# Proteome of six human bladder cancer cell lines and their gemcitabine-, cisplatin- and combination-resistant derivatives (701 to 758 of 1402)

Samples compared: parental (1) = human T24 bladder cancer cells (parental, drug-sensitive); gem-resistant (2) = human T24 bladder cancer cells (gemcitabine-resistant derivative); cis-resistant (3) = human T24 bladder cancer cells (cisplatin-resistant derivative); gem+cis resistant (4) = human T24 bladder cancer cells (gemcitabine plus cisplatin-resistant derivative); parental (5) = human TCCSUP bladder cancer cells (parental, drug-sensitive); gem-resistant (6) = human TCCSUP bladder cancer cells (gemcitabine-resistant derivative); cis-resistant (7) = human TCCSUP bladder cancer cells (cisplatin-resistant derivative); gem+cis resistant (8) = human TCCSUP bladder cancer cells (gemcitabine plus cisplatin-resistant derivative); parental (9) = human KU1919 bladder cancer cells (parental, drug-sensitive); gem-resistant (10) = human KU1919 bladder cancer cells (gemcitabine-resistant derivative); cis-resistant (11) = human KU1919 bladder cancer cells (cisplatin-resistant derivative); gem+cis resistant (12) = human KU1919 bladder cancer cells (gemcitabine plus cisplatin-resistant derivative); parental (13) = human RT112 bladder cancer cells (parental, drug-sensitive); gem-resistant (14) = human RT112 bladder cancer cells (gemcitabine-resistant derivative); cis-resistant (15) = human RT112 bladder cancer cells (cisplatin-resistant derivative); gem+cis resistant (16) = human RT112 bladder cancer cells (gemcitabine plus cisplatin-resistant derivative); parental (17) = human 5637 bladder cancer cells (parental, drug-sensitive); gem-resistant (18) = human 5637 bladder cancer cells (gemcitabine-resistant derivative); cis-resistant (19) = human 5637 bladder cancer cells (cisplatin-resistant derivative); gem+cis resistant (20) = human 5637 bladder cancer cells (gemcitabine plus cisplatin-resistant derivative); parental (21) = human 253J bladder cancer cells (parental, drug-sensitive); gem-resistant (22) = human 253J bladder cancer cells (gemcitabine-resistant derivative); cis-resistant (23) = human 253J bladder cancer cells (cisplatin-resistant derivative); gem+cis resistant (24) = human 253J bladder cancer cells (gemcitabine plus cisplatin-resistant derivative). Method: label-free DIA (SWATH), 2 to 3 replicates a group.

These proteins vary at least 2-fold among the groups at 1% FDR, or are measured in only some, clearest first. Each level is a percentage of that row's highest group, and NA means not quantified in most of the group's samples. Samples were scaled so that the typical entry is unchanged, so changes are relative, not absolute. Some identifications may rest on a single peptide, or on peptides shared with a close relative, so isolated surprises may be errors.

| Symbol | Protein | parental (1) | gem-resistant (2) | cis-resistant (3) | gem+cis resistant (4) | parental (5) | gem-resistant (6) | cis-resistant (7) | gem+cis resistant (8) | parental (9) | gem-resistant (10) | cis-resistant (11) | gem+cis resistant (12) | parental (13) | gem-resistant (14) | cis-resistant (15) | gem+cis resistant (16) | parental (17) | gem-resistant (18) | cis-resistant (19) | gem+cis resistant (20) | parental (21) | gem-resistant (22) | cis-resistant (23) | gem+cis resistant (24) |
| --- | --- | --- | --- | --- | --- | --- | --- | --- | --- | --- | --- | --- | --- | --- | --- | --- | --- | --- | --- | --- | --- | --- | --- | --- | --- |
| NUDT19 | Acyl-coenzyme A diphosphatase NUDT19 | 14 | 14 | 16 | 22 | 71 | 33 | 34 | 47 | 19 | 18 | 15 | 10 | 30 | 27 | 68 | 47 | 24 | 100 | 47 | 41 | 40 | 35 | NA | 47 |
| GPX7 | Glutathione peroxidase 7 | NA | NA | NA | NA | NA | NA | NA | NA | 8 | NA | 10 | 11 | NA | NA | NA | NA | NA | 100 | NA | NA | NA | NA | NA | NA |
| CLNS1A | Methylosome subunit pICln | 26 | 40 | 66 | 40 | 48 | 37 | 44 | 70 | 34 | 28 | 33 | 16 | 78 | 100 | 89 | 88 | 34 | 31 | 33 | 38 | 17 | 37 | 24 | 34 |
| KPNA6 | Importin subunit alpha-7 | 100 | 39 | 44 | 27 | 64 | 50 | 22 | 13 | 52 | 66 | 47 | 51 | 61 | 58 | 39 | 49 | 18 | 57 | 47 | 47 | 20 | 18 | 21 | 21 |
| TPI1 | Triosephosphate isomerase | 76 | 100 | 79 | 75 | 38 | 37 | 43 | 51 | 34 | 27 | 31 | 41 | 57 | 85 | 86 | 93 | 22 | 22 | 40 | 21 | 42 | 70 | 36 | 55 |
| CREB1 | Cyclic AMP-responsive element-binding protein 1 | 35 | 31 | 45 | 34 | 45 | 23 | 43 | 40 | 45 | 55 | 44 | 41 | 47 | 35 | 49 | 51 | 100 | 83 | 78 | 67 | 14 | 26 | 31 | 17 |
| DCTPP1 | dCTP pyrophosphatase 1 | 27 | 15 | 18 | 23 | 17 | 24 | 14 | 30 | 29 | 35 | 35 | 31 | 34 | 34 | 46 | 47 | 40 | 43 | 52 | 68 | 83 | 68 | 57 | 100 |
| TLE3 | Transducin-like enhancer protein 3 | 63 | NA | NA | NA | 30 | NA | 13 | NA | 42 | 49 | 17 | NA | 27 | 17 | 17 | 15 | 100 | 39 | 16 | 34 | NA | NA | 31 | NA |
| RNH1 | Ribonuclease inhibitor | 100 | 60 | 56 | 83 | 32 | 60 | 33 | 34 | 34 | 51 | 41 | 41 | 36 | 59 | 31 | 45 | 52 | 25 | 38 | 44 | 46 | 74 | 39 | 40 |
| RPL22L1 | Ribosomal protein eL22-like | NA | NA | 24 | 17 | NA | NA | 13 | 100 | NA | NA | NA | NA | NA | NA | NA | NA | NA | NA | NA | NA | 19 | 30 | 26 | 35 |
| MRE11 | Double-strand break repair protein MRE11 | 73 | 80 | 60 | 89 | 26 | 43 | 33 | 22 | 25 | 27 | 23 | 16 | 58 | 53 | 48 | 42 | 85 | 85 | 100 | 48 | 18 | 48 | 32 | 31 |
| SWAP70 | Switch-associated protein 70 | 100 | 64 | 47 | 67 | 41 | 67 | 50 | 51 | 25 | 28 | 33 | 19 | 28 | 44 | 22 | 27 | 84 | 51 | 54 | 67 | 22 | 51 | 38 | 34 |
| PLBD2 | Putative phospholipase B-like 2 | 43 | 43 | NA | 34 | 12 | NA | 23 | 22 | 100 | 55 | 74 | 82 | 9 | 15 | 11 | NA | NA | 20 | 14 | NA | 30 | 23 | 34 | 71 |
| DDX47 | Probable ATP-dependent RNA helicase DDX47 | 41 | 39 | 41 | 32 | 94 | 54 | 78 | 100 | 45 | 33 | 25 | 30 | 30 | 31 | 29 | 32 | 61 | 52 | 55 | 57 | 59 | 51 | 59 | 45 |
| AP1G2 | AP-1 complex subunit gamma-like 2 | 76 | 43 | 31 | 90 | NA | NA | NA | NA | 40 | 78 | 98 | 100 | 79 | 67 | 71 | 48 | NA | 43 | 63 | 43 | 52 | 38 | 20 | 32 |
| ISG15 | Ubiquitin-like protein ISG15 | 100 | 73 | 56 | 30 | 69 | 100 | NA | NA | 13 | 18 | 25 | 76 | 70 | 68 | NA | NA | NA | 34 | 20 | NA | NA | NA | NA | NA |
| LAMA4 | Laminin subunit alpha-4 | 12 | 20 | 10 | 7 | 47 | 25 | NA | NA | 27 | 65 | 53 | 62 | 24 | 57 | 21 | 92 | 100 | NA | 61 | 57 | NA | NA | 42 | NA |
| DNAJC3 | DnaJ homolog subfamily C member 3 | 38 | 30 | 26 | 22 | 29 | 30 | 24 | 26 | 47 | 62 | 77 | 74 | 54 | 33 | 25 | 45 | 63 | 66 | 54 | 71 | 43 | 67 | 100 | 54 |
| PFKM | ATP-dependent 6-phosphofructokinase, muscle type | 27 | 36 | 55 | 20 | 54 | 15 | 22 | 41 | 100 | 92 | 55 | 54 | 43 | NA | 61 | 63 | 68 | 51 | 64 | 43 | 95 | 64 | NA | 75 |
| DDX3X | ATP-dependent RNA helicase DDX3X | 46 | 76 | 74 | 41 | 36 | 23 | 37 | 40 | 73 | 89 | 90 | 72 | 49 | 51 | 38 | 32 | 67 | 100 | 67 | 80 | 28 | 21 | 23 | 17 |
| RNF213 | E3 ubiquitin-protein ligase RNF213 | 28 | 26 | 23 | 44 | 20 | 40 | 78 | 46 | NA | NA | NA | NA | 98 | 100 | NA | NA | NA | 68 | 43 | 77 | 38 | 33 | 39 | 53 |
| CENPV | Centromere protein V | 11 | 21 | 18 | 13 | NA | NA | NA | NA | NA | NA | 25 | 44 | 63 | 58 | 35 | 18 | 35 | 100 | 12 | 32 | NA | NA | NA | NA |
| NIT1 | Deaminated glutathione amidase | 15 | 33 | 35 | 20 | 52 | 53 | 67 | 45 | 32 | 58 | 51 | 52 | 56 | 57 | 55 | 47 | 67 | 45 | 29 | 100 | 73 | 73 | 62 | 70 |
| RAE1 | mRNA export factor RAE1 | 60 | 32 | 34 | 46 | 37 | 100 | 36 | 52 | 43 | 84 | 44 | 42 | 32 | 21 | 19 | 27 | 35 | 91 | 64 | 42 | NA | 17 | 23 | 10 |
| PEG10 | Retrotransposon-derived protein PEG10 | NA | 20 | NA | NA | 25 | NA | NA | NA | 11 | 10 | 13 | NA | 100 | 58 | 18 | 28 | 12 | 62 | 14 | NA | 26 | 22 | NA | 15 |
| CRKL | Crk-like protein | 58 | 32 | 53 | 31 | 45 | 37 | 53 | 35 | 48 | 67 | 65 | 31 | 62 | 38 | 26 | 28 | 100 | 55 | 65 | 40 | 48 | 42 | 26 | 29 |
| HGH1 | Protein HGH1 homolog | 36 | 42 | 60 | 43 | 45 | 39 | 43 | 41 | 41 | 42 | 20 | 45 | 42 | 38 | 39 | 26 | 67 | 100 | 78 | 81 | 32 | 17 | 29 | 20 |
| EIF4A1 | Eukaryotic initiation factor 4A-I | 24 | 19 | 24 | 18 | 41 | 23 | 30 | 22 | 43 | 42 | 37 | 40 | 27 | 42 | 43 | 45 | 34 | 40 | 31 | 41 | 47 | 75 | 100 | 76 |
| UGP2 | UTP--glucose-1-phosphate uridylyltransferase | 76 | 88 | 98 | 82 | 24 | 34 | 35 | 22 | 72 | 80 | 79 | 100 | 78 | 66 | 75 | 92 | 81 | 61 | 78 | 63 | 46 | 100 | 47 | 58 |
| FAM98B | Protein FAM98B | 97 | 58 | 67 | 77 | 69 | 57 | 53 | 54 | 95 | 80 | 57 | 73 | 68 | 65 | 45 | 39 | 82 | 100 | 51 | 55 | NA | 25 | 27 | 15 |
| TPM3 | Tropomyosin alpha-3 chain | 68 | 35 | 41 | 26 | 18 | 24 | 20 | 19 | 47 | 47 | 55 | 44 | 52 | 100 | 44 | 63 | 58 | 24 | 48 | 56 | 29 | 43 | 37 | 29 |
| HEXA | Beta-hexosaminidase subunit alpha | 26 | NA | 21 | 20 | 49 | 45 | 51 | 44 | 54 | 48 | 40 | 49 | 45 | NA | NA | NA | NA | 100 | NA | NA | 27 | 20 | 14 | 27 |
| STAM | Signal transducing adapter molecule 1 | NA | 11 | NA | 9 | 62 | 62 | 100 | 67 | 21 | 19 | 11 | 23 | 39 | 35 | NA | 23 | NA | 47 | NA | NA | NA | NA | NA | NA |
| WBP11 | WW domain-binding protein 11 | 36 | 42 | 28 | 19 | 46 | 34 | 52 | 72 | 18 | 15 | 12 | 24 | 64 | 76 | 79 | 40 | 100 | 69 | 84 | 78 | 51 | 32 | 27 | 27 |
| BROX | BRO1 domain-containing protein BROX | NA | NA | NA | NA | 10 | 12 | 7 | NA | NA | NA | NA | NA | 100 | NA | NA | 59 | NA | NA | NA | NA | 49 | NA | NA | 31 |
| GDI2 | Rab GDP dissociation inhibitor beta | 30 | 45 | 44 | 57 | 79 | 85 | 100 | 67 | 58 | 60 | 45 | 72 | 69 | 78 | 98 | 78 | 73 | 59 | 41 | 98 | 53 | 55 | 52 | 49 |
| ECHDC1 | Ethylmalonyl-CoA decarboxylase | 47 | 21 | 14 | 38 | 34 | 47 | 36 | 30 | 60 | 32 | 69 | 63 | 66 | 62 | 89 | 100 | 57 | 73 | 48 | 64 | 74 | 47 | 85 | 62 |
| GCLC | Glutamate--cysteine ligase catalytic subunit | NA | 20 | NA | 20 | 88 | 49 | 26 | 27 | 27 | 45 | 28 | 67 | 87 | 41 | 32 | 29 | 36 | NA | 26 | 79 | 43 | 43 | 35 | 100 |
| RUFY1 | RUN and FYVE domain-containing protein 1 | 85 | 63 | 41 | 70 | 20 | 31 | 14 | 29 | NA | 16 | 30 | 19 | 48 | 50 | 55 | 52 | 30 | 42 | 31 | 100 | 43 | 30 | 50 | 36 |
| APOE | Apolipoprotein E | 18 | 41 | 30 | 47 | 75 | 10 | 7 | 16 | 26 | 16 | 10 | 12 | 26 | 46 | 30 | 50 | 100 | 53 | 60 | NA | NA | 52 | 30 | NA |
| CRIP2 | Cysteine-rich protein 2 | 86 | 29 | 37 | 46 | 55 | 21 | 84 | 43 | 67 | 57 | 46 | 39 | 95 | 27 | 39 | 100 | 75 | 46 | NA | NA | 24 | 13 | NA | 33 |
| HSD17B4 | Peroxisomal multifunctional enzyme type 2 | 56 | 47 | 41 | 56 | 42 | 63 | 44 | 51 | 43 | 29 | 41 | 35 | 84 | 100 | 40 | 28 | 54 | 37 | 66 | 48 | 66 | 31 | 51 | 44 |
| KRT8 | Keratin, type II cytoskeletal 8 | 81 | 65 | 71 | 43 | NA | 9 | NA | NA | 98 | 89 | 44 | 53 | 50 | 67 | 47 | 71 | 61 | 54 | 100 | 37 | 11 | 77 | 19 | 23 |
| SEC16A | Protein transport protein Sec16A | 100 | 22 | 41 | 22 | 22 | 26 | 17 | 19 | 15 | 28 | 23 | 25 | 57 | 67 | 38 | 23 | 24 | 18 | 15 | 11 | 25 | 24 | 31 | 24 |
| XRN2 | 5'-3' exoribonuclease 2 | 71 | 67 | 70 | 84 | 72 | 57 | 74 | 76 | 100 | 84 | 77 | 75 | 75 | 58 | 63 | 44 | 67 | 64 | 64 | 63 | 43 | 25 | 29 | 49 |
| RAD21 | Double-strand-break repair protein rad21 homolog | 48 | 42 | 65 | 74 | 62 | 58 | 96 | 69 | 43 | 54 | 42 | 50 | 75 | 53 | 75 | 55 | 84 | 83 | 90 | 100 | 27 | 26 | 22 | 40 |
| CHAMP1 | Chromosome alignment-maintaining phosphoprotein 1 | 29 | 17 | 21 | 22 | 74 | 56 | 36 | 53 | 18 | 18 | 33 | 15 | 19 | 25 | 33 | 22 | 89 | 100 | 37 | 40 | 34 | 24 | 16 | 27 |
| CALD1 | Caldesmon | 29 | 32 | 24 | 18 | 12 | 100 | 47 | 28 | 35 | 40 | 21 | 35 | NA | NA | NA | NA | 31 | 19 | 16 | 11 | 22 | 22 | 20 | 41 |
| RAB31 | Ras-related protein Rab-31 | NA | NA | NA | NA | NA | 24 | 21 | NA | NA | NA | NA | NA | 100 | NA | NA | NA | NA | NA | 7 | NA | NA | NA | NA | NA |
| GRHPR | Glyoxylate reductase/hydroxypyruvate reductase | 59 | 45 | 33 | 50 | 15 | 44 | 36 | 27 | 31 | 64 | 53 | 56 | 41 | 35 | 46 | 41 | 35 | 79 | 72 | 79 | 47 | 58 | 31 | 100 |
| DIABLO | Diablo IAP-binding mitochondrial protein | 30 | 35 | 23 | 28 | 39 | 46 | 80 | 52 | 100 | 85 | 95 | 68 | 37 | 26 | 30 | 26 | 61 | 51 | 43 | 61 | 44 | 31 | 78 | 56 |
| SEH1L | Nucleoporin SEH1 | 84 | 81 | 100 | 94 | 65 | 88 | 66 | 67 | 47 | 49 | 49 | 41 | 58 | 49 | 50 | 39 | 44 | 40 | 38 | 39 | 21 | 24 | 21 | 15 |
| PGM2 | Phosphopentomutase | 72 | 57 | 66 | 63 | 46 | NA | 21 | 29 | 44 | 30 | 50 | 46 | 100 | 93 | 79 | 59 | 27 | 36 | 43 | 54 | 31 | 32 | 43 | 24 |
| S100A13 | Protein S100-A13 | 100 | 25 | 8 | 16 | 8 | 8 | 11 | 8 | NA | NA | NA | NA | 12 | 28 | 16 | 22 | 18 | 20 | 33 | 41 | 23 | 38 | 24 | 44 |
| ETFA | Electron transfer flavoprotein subunit alpha, mitochondrial | 12 | 13 | 18 | 21 | 32 | 43 | 35 | 67 | 49 | 22 | 16 | 22 | 43 | 41 | 42 | 62 | 14 | 34 | 19 | 41 | 85 | 51 | 100 | 68 |
| FAHD2A | Oxaloacetate tautomerase FAHD2A, mitochondrial | 70 | 100 | NA | 61 | 30 | 61 | 38 | 64 | 54 | 47 | 70 | 59 | NA | NA | NA | NA | 23 | 95 | 49 | 33 | 31 | NA | NA | 23 |
| RANGAP1 | Ran GTPase-activating protein 1 | 100 | 59 | 73 | 56 | 42 | 40 | 58 | 67 | 38 | 23 | 32 | 24 | 50 | 45 | 47 | 54 | 66 | 74 | 47 | 56 | 40 | 41 | 45 | 41 |
| SERINC1 | Serine incorporator 1 | 18 | 17 | 9 | 10 | 100 | 61 | 29 | 30 | NA | 17 | 21 | 38 | 15 | NA | 28 | NA | NA | 17 | 16 | NA | 46 | 32 | 28 | 17 |